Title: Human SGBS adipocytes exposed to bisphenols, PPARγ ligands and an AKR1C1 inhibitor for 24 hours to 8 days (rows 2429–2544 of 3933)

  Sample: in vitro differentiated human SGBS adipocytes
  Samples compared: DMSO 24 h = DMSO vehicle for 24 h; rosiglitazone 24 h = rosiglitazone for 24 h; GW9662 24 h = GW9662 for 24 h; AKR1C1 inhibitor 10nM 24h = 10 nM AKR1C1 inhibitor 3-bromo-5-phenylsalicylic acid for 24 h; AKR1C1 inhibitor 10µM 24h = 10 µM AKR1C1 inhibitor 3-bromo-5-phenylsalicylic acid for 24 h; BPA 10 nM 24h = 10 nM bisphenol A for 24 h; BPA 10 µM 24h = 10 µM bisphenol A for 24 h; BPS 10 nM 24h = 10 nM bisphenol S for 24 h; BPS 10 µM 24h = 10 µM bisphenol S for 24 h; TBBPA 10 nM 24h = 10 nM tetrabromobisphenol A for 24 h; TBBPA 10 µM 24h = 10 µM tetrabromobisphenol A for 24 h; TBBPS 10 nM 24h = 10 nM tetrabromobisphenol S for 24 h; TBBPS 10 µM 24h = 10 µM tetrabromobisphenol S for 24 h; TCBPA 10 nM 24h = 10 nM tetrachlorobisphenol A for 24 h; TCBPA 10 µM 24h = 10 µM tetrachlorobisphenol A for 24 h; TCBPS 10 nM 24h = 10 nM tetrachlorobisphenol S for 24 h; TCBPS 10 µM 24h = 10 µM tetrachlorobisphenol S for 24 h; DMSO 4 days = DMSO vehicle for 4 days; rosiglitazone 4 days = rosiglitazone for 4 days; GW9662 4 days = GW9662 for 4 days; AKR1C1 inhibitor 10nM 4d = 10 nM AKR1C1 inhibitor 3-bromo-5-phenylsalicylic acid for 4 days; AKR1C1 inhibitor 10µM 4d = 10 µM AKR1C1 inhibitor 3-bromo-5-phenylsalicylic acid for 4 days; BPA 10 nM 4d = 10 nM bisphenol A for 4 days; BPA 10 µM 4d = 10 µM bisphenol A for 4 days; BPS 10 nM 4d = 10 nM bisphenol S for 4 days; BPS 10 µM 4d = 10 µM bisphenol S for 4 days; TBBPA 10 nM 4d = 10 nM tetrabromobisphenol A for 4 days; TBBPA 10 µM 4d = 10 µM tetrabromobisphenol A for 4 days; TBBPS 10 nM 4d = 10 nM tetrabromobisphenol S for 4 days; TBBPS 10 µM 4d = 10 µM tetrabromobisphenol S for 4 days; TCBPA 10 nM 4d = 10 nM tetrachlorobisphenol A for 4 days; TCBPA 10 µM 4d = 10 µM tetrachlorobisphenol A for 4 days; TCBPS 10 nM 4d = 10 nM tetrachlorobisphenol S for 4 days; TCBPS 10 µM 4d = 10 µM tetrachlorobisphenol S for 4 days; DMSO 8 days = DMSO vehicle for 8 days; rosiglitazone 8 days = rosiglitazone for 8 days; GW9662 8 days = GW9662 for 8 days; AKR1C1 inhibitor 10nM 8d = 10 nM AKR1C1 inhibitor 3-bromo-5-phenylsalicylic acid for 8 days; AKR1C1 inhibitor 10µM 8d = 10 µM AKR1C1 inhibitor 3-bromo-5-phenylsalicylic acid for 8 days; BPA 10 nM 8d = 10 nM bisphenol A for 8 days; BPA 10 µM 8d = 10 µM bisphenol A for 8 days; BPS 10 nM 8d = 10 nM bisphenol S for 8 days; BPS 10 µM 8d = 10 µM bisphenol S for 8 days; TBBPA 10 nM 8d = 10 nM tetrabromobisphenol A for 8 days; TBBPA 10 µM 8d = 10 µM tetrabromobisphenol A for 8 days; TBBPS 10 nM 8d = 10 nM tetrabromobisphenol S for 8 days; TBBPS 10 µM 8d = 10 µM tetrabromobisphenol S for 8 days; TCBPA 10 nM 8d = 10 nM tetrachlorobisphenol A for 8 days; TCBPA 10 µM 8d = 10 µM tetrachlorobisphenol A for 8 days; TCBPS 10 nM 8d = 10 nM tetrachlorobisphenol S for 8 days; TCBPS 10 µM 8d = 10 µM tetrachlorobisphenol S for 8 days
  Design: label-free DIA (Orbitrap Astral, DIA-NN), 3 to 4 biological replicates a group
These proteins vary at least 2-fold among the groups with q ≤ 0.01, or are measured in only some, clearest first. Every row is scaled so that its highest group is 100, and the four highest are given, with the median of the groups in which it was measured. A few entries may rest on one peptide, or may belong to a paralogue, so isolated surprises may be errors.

Small ubiquitin-related modifier 2 (SUMO2): BPS 10 nM 4d (100), rosiglitazone 24 h (100), TBBPS 10 µM 24h (96), TBBPS 10 nM 4d (95), median of 51 (70); Vesicle-trafficking protein SEC22a (SEC22A): BPS 10 µM 24h (100), TBBPA 10 µM 24h (96), TCBPS 10 nM 24h (96), TBBPS 10 µM 24h (94), median of 51 (64); Polyprenal reductase (SRD5A3): rosiglitazone 8 days (100), TCBPS 10 µM 8d (84), BPS 10 µM 8d (82), TBBPA 10 nM 4d (80), median of 51 (69); SWI/SNF-related matrix-associated actin-dependent regulator of chromatin subfamily A member 5 (SMARCA5): AKR1C1 inhibitor 10µM 24h (100), AKR1C1 inhibitor 10nM 24h (100), TBBPS 10 nM 24h (85), TBBPS 10 µM 24h (81), median of 51 (62); Anaphase-promoting complex subunit CDC26 (CDC26): BPS 10 nM 4d (100), BPA 10 µM 24h (97), BPA 10 nM 24h (93), DMSO 24 h (93), median of 51 (59); Transducin-like enhancer protein 3 (TLE3): GW9662 4 days (100), TBBPA 10 nM 8d (98), TBBPS 10 µM 24h (97), BPS 10 µM 8d (97), median of 51 (83); Tensin-3 (TNS3): rosiglitazone 8 days (100), DMSO 24 h (94), rosiglitazone 24 h (89), DMSO 8 days (89), median of 51 (76); Protein NCBP2AS2 (NCBP2AS2): TCBPA 10 µM 4d (100), TCBPA 10 µM 8d (94), rosiglitazone 8 days (93), GW9662 8 days (92), median of 51 (62).
Four and a half LIM domains protein 2 (FHL2): TBBPA 10 µM 8d (100), TCBPA 10 µM 8d (75), BPA 10 nM 8d (62), TCBPA 10 µM 4d (62), median of 51 (45); WD repeat-containing protein 36 (WDR36): AKR1C1 inhibitor 10µM 24h (100), AKR1C1 inhibitor 10nM 24h (97), TCBPS 10 µM 24h (72), TBBPS 10 µM 24h (72), median of 51 (57); Sodium-independent sulfate anion transporter (SLC26A11): TBBPA 10 µM 8d (100), TCBPA 10 µM 8d (70), TBBPA 10 µM 4d (64), TCBPA 10 µM 4d (55), median of 51 (43); Katanin p60 ATPase-containing subunit A1 (KATNA1): TBBPA 10 µM 8d (100), TCBPA 10 µM 8d (78), TBBPA 10 µM 4d (59), DMSO 24 h (58), median of 51 (40); Ubiquitin domain-containing protein 1 (UBTD1): DMSO 24 h (100), AKR1C1 inhibitor 10nM 24h (99), GW9662 24 h (94), rosiglitazone 24 h (93), median of 51 (80); Nuclear pore glycoprotein p62 (NUP62): TCBPA 10 nM 4d (100), BPA 10 nM 4d (97), DMSO 4 days (93), BPS 10 µM 4d (93), median of 51 (55); 1-acyl-sn-glycerol-3-phosphate acyltransferase alpha (AGPAT1): TBBPA 10 µM 8d (100), TCBPA 10 µM 8d (87), AKR1C1 inhibitor 10nM 8d (82), AKR1C1 inhibitor 10µM 8d (81), median of 51 (70); Dolichyl-diphosphooligosaccharide--protein glycosyltransferase subunit DAD1 (DAD1): TBBPA 10 µM 8d (100), TBBPA 10 µM 4d (84), TCBPA 10 µM 4d (78), TCBPA 10 µM 8d (73), median of 51 (63).
Mitochondrial inner membrane protein Mpv17 (MPV17): AKR1C1 inhibitor 10µM 8d (100), AKR1C1 inhibitor 10nM 8d (94), TCBPA 10 µM 8d (93), TBBPA 10 nM 8d (90), median of 51 (60); Transmembrane gamma-carboxyglutamic acid protein 1 (PRRG1): TBBPS 10 µM 8d (100), TCBPS 10 µM 24h (97), TCBPS 10 µM 4d (91), TBBPS 10 µM 4d (87), median of 48 (49); Partitioning defective 3 homolog B (PARD3B): AKR1C1 inhibitor 10nM 8d (100), BPS 10 nM 8d (95), BPA 10 nM 8d (90), TBBPA 10 nM 8d (87), median of 51 (68); Integrator complex subunit 4 (INTS4): TCBPS 10 nM 4d (100), BPS 10 nM 4d (89), DMSO 4 days (88), TCBPA 10 nM 4d (88), median of 51 (78); Cyclin-Y (CCNY): TBBPA 10 µM 8d (100), AKR1C1 inhibitor 10nM 8d (81), TCBPA 10 µM 8d (81), BPA 10 nM 8d (78), median of 51 (64); Leucine zipper transcription factor-like protein 1 (LZTFL1): TBBPA 10 µM 8d (100), TCBPA 10 µM 8d (74), TBBPS 10 µM 8d (69), TBBPA 10 µM 4d (64), median of 51 (53); Putative peptidyl-tRNA hydrolase PTRHD1 (PTRHD1): BPA 10 µM 24h (100), TBBPA 10 nM 24h (71), TCBPS 10 µM 4d (71), TCBPA 10 nM 24h (65), median of 51 (47); Cleavage stimulation factor subunit 2 (CSTF2): TCBPS 10 µM 4d (100), TBBPS 10 nM 24h (93), BPA 10 nM 24h (80), TCBPS 10 µM 24h (78), median of 51 (48).
Nuclear factor 1 A-type (NFIA): DMSO 24 h (100), DMSO 8 days (99), BPS 10 nM 4d (91), rosiglitazone 24 h (90), median of 51 (76); Small ribosomal subunit protein eS12 (RPS12): TCBPS 10 µM 4d (100), TCBPS 10 µM 24h (98), TCBPS 10 nM 24h (96), AKR1C1 inhibitor 10nM 24h (96), median of 51 (68); NADH dehydrogenase [ubiquinone] 1 alpha subcomplex subunit 12 (NDUFA12): rosiglitazone 8 days (100), AKR1C1 inhibitor 10µM 4d (100), BPS 10 µM 4d (99), BPS 10 µM 8d (97), median of 51 (88); Small ribosomal subunit protein uS2m (MRPS2): AKR1C1 inhibitor 10µM 8d (100), TCBPS 10 µM 8d (98), rosiglitazone 4 days (92), GW9662 8 days (90), median of 51 (79); tRNA-dihydrouridine(16/17) synthase [NAD(P)(+)]-like (DUS1L): rosiglitazone 4 days (100), rosiglitazone 8 days (97), TBBPS 10 µM 8d (92), DMSO 24 h (90), median of 51 (63); Adipocyte enhancer-binding protein 1 (AEBP1): TCBPA 10 µM 4d (100), TCBPA 10 nM 24h (79), TCBPA 10 µM 8d (74), BPS 10 nM 8d (70), median of 51 (46); Xaa-Pro aminopeptidase 2 (XPNPEP2): TBBPA 10 µM 8d (100), AKR1C1 inhibitor 10nM 24h (80), BPS 10 nM 8d (69), BPA 10 nM 8d (66), median of 51 (39); EMILIN-2 (EMILIN2): TBBPA 10 µM 8d (100), TCBPA 10 µM 8d (63), TBBPA 10 µM 4d (60), TCBPA 10 µM 4d (55), median of 51 (33).
Actin filament-associated protein 1-like 1 (AFAP1L1): TCBPS 10 nM 8d (100), BPA 10 µM 8d (95), DMSO 8 days (92), BPS 10 nM 8d (90), median of 51 (57); Solute carrier family 26 member 6 (SLC26A6): TBBPS 10 nM 4d (100), GW9662 4 days (99), TCBPS 10 µM 4d (98), TBBPS 10 µM 4d (98), median of 51 (87); Pre-mRNA-splicing factor 38A (PRPF38A): TBBPS 10 nM 24h (100), AKR1C1 inhibitor 10nM 24h (92), TCBPS 10 µM 24h (92), BPS 10 nM 8d (83), median of 51 (67); Aryl hydrocarbon receptor (AHR): TBBPA 10 µM 8d (100), TCBPA 10 µM 8d (85), AKR1C1 inhibitor 10nM 24h (80), TCBPA 10 µM 24h (74), median of 51 (57); Importin subunit alpha-6 (KPNA5): TCBPS 10 µM 8d (100), rosiglitazone 4 days (97), TCBPS 10 µM 4d (92), TBBPS 10 µM 8d (90), median of 51 (69); Protein NDRG3 (NDRG3): DMSO 4 days (100), BPA 10 nM 4d (97), BPA 10 µM 24h (95), GW9662 4 days (90), median of 51 (71); Large ribosomal subunit protein bL12m (MRPL12): rosiglitazone 4 days (100), TCBPS 10 µM 4d (100), TBBPS 10 µM 8d (100), BPA 10 nM 24h (96), median of 51 (80); Aminopeptidase Q (LVRN): AKR1C1 inhibitor 10nM 8d (100), TCBPS 10 µM 8d (92), BPA 10 nM 8d (90), BPS 10 µM 8d (88), median of 51 (69).
Protein virilizer homolog (VIRMA): TBBPS 10 nM 24h (100), AKR1C1 inhibitor 10µM 24h (99), TBBPS 10 µM 24h (97), TCBPS 10 µM 24h (90), median of 51 (60); Solute carrier family 67 member A1 (SLC67A1): TCBPA 10 µM 8d (100), AKR1C1 inhibitor 10nM 8d (93), TCBPA 10 µM 4d (90), TBBPA 10 nM 8d (89), median of 51 (67); Peptide chain release factor 1, mitochondrial (MTRF1): rosiglitazone 24 h (100), DMSO 24 h (90), GW9662 24 h (84), rosiglitazone 8 days (82), median of 51 (61); Cathelicidin antimicrobial peptide (CAMP): AKR1C1 inhibitor 10µM 8d (100), AKR1C1 inhibitor 10nM 8d (97), DMSO 4 days (84), BPS 10 µM 8d (80), median of 50 (45); Growth factor receptor-bound protein 10 (GRB10): TCBPA 10 µM 4d (100), TCBPA 10 µM 8d (97), TBBPA 10 µM 8d (93), TBBPA 10 µM 4d (89), median of 51 (61); PDZ and LIM domain protein 4 (PDLIM4): BPS 10 nM 4d (100), TBBPS 10 nM 4d (96), TCBPS 10 nM 4d (95), BPA 10 nM 24h (92), median of 51 (72); Dual specificity calcium/calmodulin-dependent 3',5'-cyclic nucleotide phosphodiesterase 1C (PDE1C): TBBPA 10 µM 8d (100), TCBPA 10 µM 8d (77), TCBPA 10 µM 4d (73), BPS 10 nM 8d (69), median of 51 (52); Protein FAM3C (FAM3C): TBBPA 10 µM 8d (100), TCBPA 10 µM 8d (78), TBBPA 10 µM 24h (74), TCBPS 10 µM 24h (72), median of 51 (57).
Mitochondrial adenyl nucleotide antiporter SLC25A23 (SLC25A23): AKR1C1 inhibitor 10nM 8d (100), TCBPS 10 nM 8d (96), GW9662 8 days (93), BPS 10 nM 8d (92), median of 51 (63); Battenin (CLN3): TCBPS 10 nM 24h (100), TBBPA 10 µM 8d (96), TBBPS 10 nM 24h (89), TBBPA 10 nM 24h (88), median of 51 (64); Ganglioside GM2 activator (GM2A): BPA 10 µM 24h (100), TBBPA 10 µM 24h (77), TCBPA 10 µM 24h (77), TBBPA 10 nM 24h (76), median of 51 (52); Reticulocalbin-2 (RCN2): BPA 10 nM 24h (100), TBBPA 10 µM 8d (95), TCBPA 10 nM 24h (88), TCBPA 10 µM 24h (85), median of 51 (50); Dolichol-phosphate mannosyltransferase subunit 3 (DPM3): BPA 10 µM 24h (100), TBBPS 10 µM 8d (87), TBBPA 10 µM 8d (85), TBBPA 10 µM 24h (83), median of 51 (55); Fibulin-1 (FBLN1): TBBPA 10 µM 8d (100), TCBPA 10 µM 4d (86), AKR1C1 inhibitor 10µM 24h (77), AKR1C1 inhibitor 10nM 24h (69), median of 51 (48); Ubiquitin-conjugating enzyme E2 D1 (UBE2D1): DMSO 24 h (100), TCBPS 10 µM 4d (98), BPS 10 µM 24h (94), TCBPA 10 µM 24h (93), median of 51 (78); Ubiquitin-protein ligase E3B (UBE3B): TBBPS 10 µM 4d (100), TBBPS 10 µM 8d (98), TBBPS 10 µM 24h (92), AKR1C1 inhibitor 10nM 8d (91), median of 51 (80).
Tudor-interacting repair regulator protein (NUDT16L1): TBBPS 10 µM 8d (100), TCBPS 10 µM 8d (100), rosiglitazone 4 days (94), AKR1C1 inhibitor 10µM 24h (92), median of 51 (75); Collagen alpha-1(VIII) chain (COL8A1): TBBPA 10 µM 8d (100), BPA 10 nM 8d (75), BPS 10 nM 8d (73), TCBPS 10 nM 8d (73), median of 51 (55); Solute carrier family 25 member 36 (SLC25A36): rosiglitazone 8 days (100), GW9662 8 days (96), AKR1C1 inhibitor 10µM 8d (93), GW9662 4 days (91), median of 51 (66); Interferon gamma receptor 1 (IFNGR1): TBBPA 10 µM 8d (100), TCBPA 10 µM 8d (73), rosiglitazone 8 days (68), BPS 10 µM 24h (67), median of 51 (55); Protein FAM151A (FAM151A): TCBPS 10 nM 24h (100), TCBPA 10 nM 24h (100), TBBPA 10 µM 24h (95), TCBPA 10 µM 24h (91), median of 51 (70); SH2 domain-containing protein 3C (SH2D3C): TCBPA 10 µM 8d (100), rosiglitazone 8 days (80), TCBPA 10 µM 4d (69), TBBPS 10 nM 24h (63), median of 48 (32); Stomatin-like protein 2, mitochondrial (STOML2): TBBPA 10 µM 8d (100), rosiglitazone 8 days (87), TBBPA 10 µM 4d (83), DMSO 24 h (82), median of 51 (70); Guanidinoacetate N-methyltransferase (GAMT): BPA 10 µM 24h (100), TBBPA 10 nM 24h (96), TBBPA 10 µM 24h (78), BPA 10 nM 24h (77), median of 51 (53).
Acyl-CoA-binding domain-containing protein 6 (ACBD6): TCBPS 10 nM 8d (100), BPA 10 nM 8d (97), TBBPA 10 µM 8d (95), DMSO 4 days (95), median of 51 (62); FAD-linked sulfhydryl oxidase ALR (GFER): rosiglitazone 8 days (100), TBBPS 10 µM 8d (88), DMSO 8 days (85), TCBPA 10 µM 8d (78), median of 51 (58); Complex I assembly factor TMEM126B, mitochondrial (TMEM126B): BPS 10 µM 4d (100), rosiglitazone 8 days (99), TCBPS 10 µM 24h (97), AKR1C1 inhibitor 10nM 4d (97), median of 51 (85); Aminopeptidase RNPEPL1 (RNPEPL1): AKR1C1 inhibitor 10µM 8d (100), TCBPS 10 µM 8d (84), AKR1C1 inhibitor 10nM 8d (82), GW9662 8 days (79), median of 51 (61); Cytochrome c oxidase subunit 7C, mitochondrial (COX7C): BPA 10 µM 4d (100), TBBPA 10 nM 4d (95), BPS 10 nM 4d (85), AKR1C1 inhibitor 10µM 24h (84), median of 51 (60); Tumor necrosis factor receptor superfamily member 21 (TNFRSF21): TCBPS 10 µM 8d (100), rosiglitazone 4 days (83), TBBPS 10 µM 8d (83), TBBPS 10 µM 4d (81), median of 51 (52); WD repeat-containing protein 54 (WDR54): TBBPA 10 µM 8d (100), TCBPA 10 µM 8d (86), TBBPA 10 µM 24h (75), TCBPA 10 µM 4d (74), median of 51 (55); Complement component 1 Q subcomponent-binding protein, mitochondrial (C1QBP): TBBPA 10 µM 8d (100), DMSO 4 days (88), GW9662 24 h (79), BPA 10 nM 24h (76), median of 51 (51).
Syntaxin-4 (STX4): TBBPA 10 µM 8d (100), DMSO 8 days (73), TCBPA 10 µM 8d (66), GW9662 8 days (65), median of 51 (57); PRA1 family protein 2 (PRAF2): TBBPA 10 µM 8d (100), TCBPA 10 µM 8d (71), TBBPA 10 µM 4d (69), TCBPA 10 µM 4d (69), median of 51 (54); DET1- and DDB1-associated protein 1 (DDA1): rosiglitazone 24 h (100), AKR1C1 inhibitor 10nM 24h (91), rosiglitazone 4 days (91), TCBPS 10 nM 24h (90), median of 51 (68); Ferric-chelate reductase 1 (FRRS1): BPA 10 nM 8d (100), TBBPS 10 nM 8d (91), TCBPA 10 nM 8d (88), TBBPS 10 µM 4d (82), median of 51 (54); Transmembrane protein 128 (TMEM128): TBBPA 10 µM 8d (100), TCBPA 10 µM 8d (89), rosiglitazone 4 days (83), rosiglitazone 8 days (83), median of 51 (62); Interleukin-1 receptor accessory protein (IL1RAP): TBBPA 10 µM 8d (100), BPA 10 nM 8d (94), TCBPA 10 µM 8d (94), TCBPA 10 nM 8d (86), median of 51 (61); Toll-like receptor 3 (TLR3): DMSO 8 days (100), BPS 10 nM 8d (94), TBBPS 10 nM 8d (90), TCBPS 10 nM 8d (90), median of 51 (68); Pre-mRNA-splicing factor RBM22 (RBM22): BPS 10 nM 24h (100), TBBPS 10 nM 24h (97), TCBPS 10 µM 24h (91), TBBPS 10 µM 24h (91), median of 51 (66).
Polyhomeotic-like protein 1 (PHC1): TBBPA 10 µM 8d (100), BPS 10 µM 8d (42), TCBPA 10 nM 4d (42), TCBPS 10 nM 8d (39), median of 51 (29); Far upstream element-binding protein 2 (KHSRP): TCBPA 10 nM 24h (100), TCBPS 10 µM 24h (94), AKR1C1 inhibitor 10nM 24h (94), TBBPS 10 µM 24h (93), median of 51 (63); TLC domain-containing protein 2 (TLCD2): AKR1C1 inhibitor 10µM 4d (100), TBBPA 10 µM 4d (97), TBBPA 10 µM 8d (97), GW9662 24 h (94), median of 51 (76); Dedicator of cytokinesis protein 10 (DOCK10): TBBPA 10 µM 8d (100), TCBPA 10 µM 8d (89), TCBPA 10 µM 4d (77), BPA 10 nM 8d (73), median of 51 (54); HEAT repeat-containing protein 1 (HEATR1): AKR1C1 inhibitor 10µM 24h (100), AKR1C1 inhibitor 10nM 24h (89), TCBPS 10 µM 24h (53), BPA 10 nM 24h (48), median of 51 (39); Serine protease HTRA3 (HTRA3): TCBPA 10 µM 8d (100), AKR1C1 inhibitor 10nM 24h (99), AKR1C1 inhibitor 10µM 24h (98), TBBPA 10 µM 8d (97), median of 51 (58); Protein YIPF6 (YIPF6): TBBPA 10 µM 8d (100), TCBPA 10 µM 8d (75), TBBPA 10 µM 4d (69), rosiglitazone 8 days (68), median of 51 (50); Guanine nucleotide exchange factor C9orf72 (C9orf72): TCBPS 10 µM 8d (100), TBBPS 10 µM 4d (97), TBBPS 10 µM 8d (96), TBBPA 10 µM 8d (87), median of 51 (65).
Ribosome biogenesis protein BMS1 homolog (BMS1): AKR1C1 inhibitor 10nM 24h (100), AKR1C1 inhibitor 10µM 24h (91), BPS 10 µM 24h (57), GW9662 24 h (53), median of 51 (42); Frizzled-1 (FZD1): AKR1C1 inhibitor 10nM 8d (100), BPS 10 nM 8d (95), BPA 10 nM 8d (88), TBBPS 10 nM 8d (87), median of 51 (61); PITH domain-containing protein 1 (PITHD1): TBBPA 10 µM 8d (100), TCBPA 10 µM 8d (94), BPS 10 nM 8d (81), TCBPA 10 nM 8d (79), median of 51 (63); Plasma protease C1 inhibitor (SERPING1): BPS 10 nM 8d (100), GW9662 8 days (89), TCBPS 10 nM 8d (87), BPA 10 µM 8d (85), median of 51 (62); Ubiquitin/ISG15-conjugating enzyme E2 L6 (UBE2L6): TCBPA 10 µM 8d (100), TBBPA 10 µM 8d (99), TCBPA 10 µM 4d (71), TBBPA 10 µM 4d (64), median of 51 (47); E3 ubiquitin-protein ligase MARCHF6 (MARCHF6): GW9662 24 h (100), TCBPA 10 µM 24h (100), TCBPS 10 µM 24h (98), rosiglitazone 4 days (98), median of 51 (82); Diphosphoinositol polyphosphate phosphohydrolase NUDT4B (NUDT4B): TBBPS 10 nM 8d (100), TCBPS 10 nM 4d (94), TCBPS 10 nM 8d (85), BPS 10 nM 4d (85), median of 51 (68); Nectin-1 (NECTIN1): AKR1C1 inhibitor 10nM 8d (100), BPA 10 µM 8d (100), GW9662 4 days (97), TCBPA 10 nM 8d (97), median of 51 (72).
Mitochondrial inner membrane protease ATP23 homolog (ATP23): BPS 10 µM 8d (100), TBBPS 10 µM 8d (98), TBBPS 10 µM 4d (96), TCBPS 10 µM 8d (94), median of 51 (72); CDGSH iron-sulfur domain-containing protein 1 (CISD1): TBBPA 10 µM 8d (100), rosiglitazone 8 days (81), TCBPA 10 µM 8d (73), TBBPS 10 µM 8d (71), median of 51 (57); LIM domain kinase 1 (LIMK1): AKR1C1 inhibitor 10nM 8d (100), TCBPS 10 nM 8d (100), TCBPA 10 nM 8d (99), TCBPA 10 µM 24h (95), median of 50 (67); PDZ and LIM domain protein 1 (PDLIM1): DMSO 24 h (100), BPA 10 nM 24h (97), TBBPS 10 nM 24h (92), TCBPS 10 nM 24h (90), median of 51 (73); E3 ubiquitin-protein ligase TRIM13 (TRIM13): TCBPS 10 µM 8d (100), rosiglitazone 8 days (91), BPS 10 µM 8d (90), TCBPS 10 µM 4d (90), median of 51 (72); Lipoyl synthase, mitochondrial (LIAS): rosiglitazone 4 days (100), rosiglitazone 8 days (89), TCBPS 10 µM 8d (88), TBBPS 10 µM 8d (85), median of 51 (62); Hippocampus abundant transcript-like protein 1 (MFSD14B): TBBPA 10 µM 8d (100), TBBPA 10 µM 4d (72), TCBPA 10 nM 24h (64), TCBPA 10 µM 4d (59), median of 51 (35); c-Myc-binding protein (MYCBP): BPA 10 nM 24h (100), AKR1C1 inhibitor 10µM 24h (92), TBBPS 10 nM 24h (87), TCBPS 10 µM 4d (86), median of 51 (61).
DBH-like monooxygenase protein 1 (MOXD1): AKR1C1 inhibitor 10nM 24h (100), AKR1C1 inhibitor 10µM 24h (76), TBBPA 10 µM 8d (75), TCBPA 10 µM 8d (68), median of 51 (49); Nuclear factor of activated T-cells, cytoplasmic 1 (NFATC1): AKR1C1 inhibitor 10nM 8d (100), TCBPA 10 µM 8d (89), TCBPA 10 µM 4d (79), DMSO 4 days (79), median of 48 (55); Fibronectin (FN1): AKR1C1 inhibitor 10nM 24h (100), TBBPS 10 nM 24h (89), TCBPA 10 µM 4d (78), BPS 10 nM 24h (78), median of 51 (66); Coiled-coil domain-containing protein 97 (CCDC97): BPS 10 nM 4d (100), BPA 10 nM 24h (18), TCBPA 10 nM 24h (14), AKR1C1 inhibitor 10nM 24h (8), median of 39 (5); NudC domain-containing protein 3 (NUDCD3): rosiglitazone 8 days (100), rosiglitazone 24 h (95), rosiglitazone 4 days (94), TCBPS 10 nM 24h (93), median of 51 (80); D-aspartate oxidase (DDO): rosiglitazone 8 days (100), rosiglitazone 4 days (87), TCBPS 10 µM 8d (82), TBBPS 10 µM 8d (81), median of 51 (48); Golgin subfamily A member 7 (GOLGA7): TBBPA 10 µM 8d (100), BPA 10 nM 8d (81), AKR1C1 inhibitor 10nM 8d (80), AKR1C1 inhibitor 10nM 24h (80), median of 51 (72); Interferon-induced transmembrane protein 3 (IFITM3): BPA 10 nM 4d (100), DMSO 4 days (90), GW9662 24 h (80), BPS 10 nM 8d (80), median of 51 (62).
Calponin-2 (CNN2): AKR1C1 inhibitor 10nM 8d (100), TBBPA 10 µM 8d (97), AKR1C1 inhibitor 10nM 4d (93), BPA 10 nM 8d (89), median of 51 (69); Interferon-induced protein with tetratricopeptide repeats 2 (IFIT2): TCBPA 10 µM 8d (100), TCBPA 10 µM 4d (86), TBBPA 10 µM 4d (72), TBBPA 10 µM 8d (62), median of 51 (46); Serine incorporator 5 (SERINC5): TBBPA 10 µM 8d (100), TBBPA 10 µM 4d (99), TCBPA 10 µM 8d (80), TCBPA 10 µM 4d (79), median of 51 (55); Zinc transporter 7 (SLC30A7): TBBPA 10 µM 8d (100), TCBPA 10 µM 4d (76), BPS 10 µM 24h (74), TBBPA 10 µM 4d (73), median of 51 (61).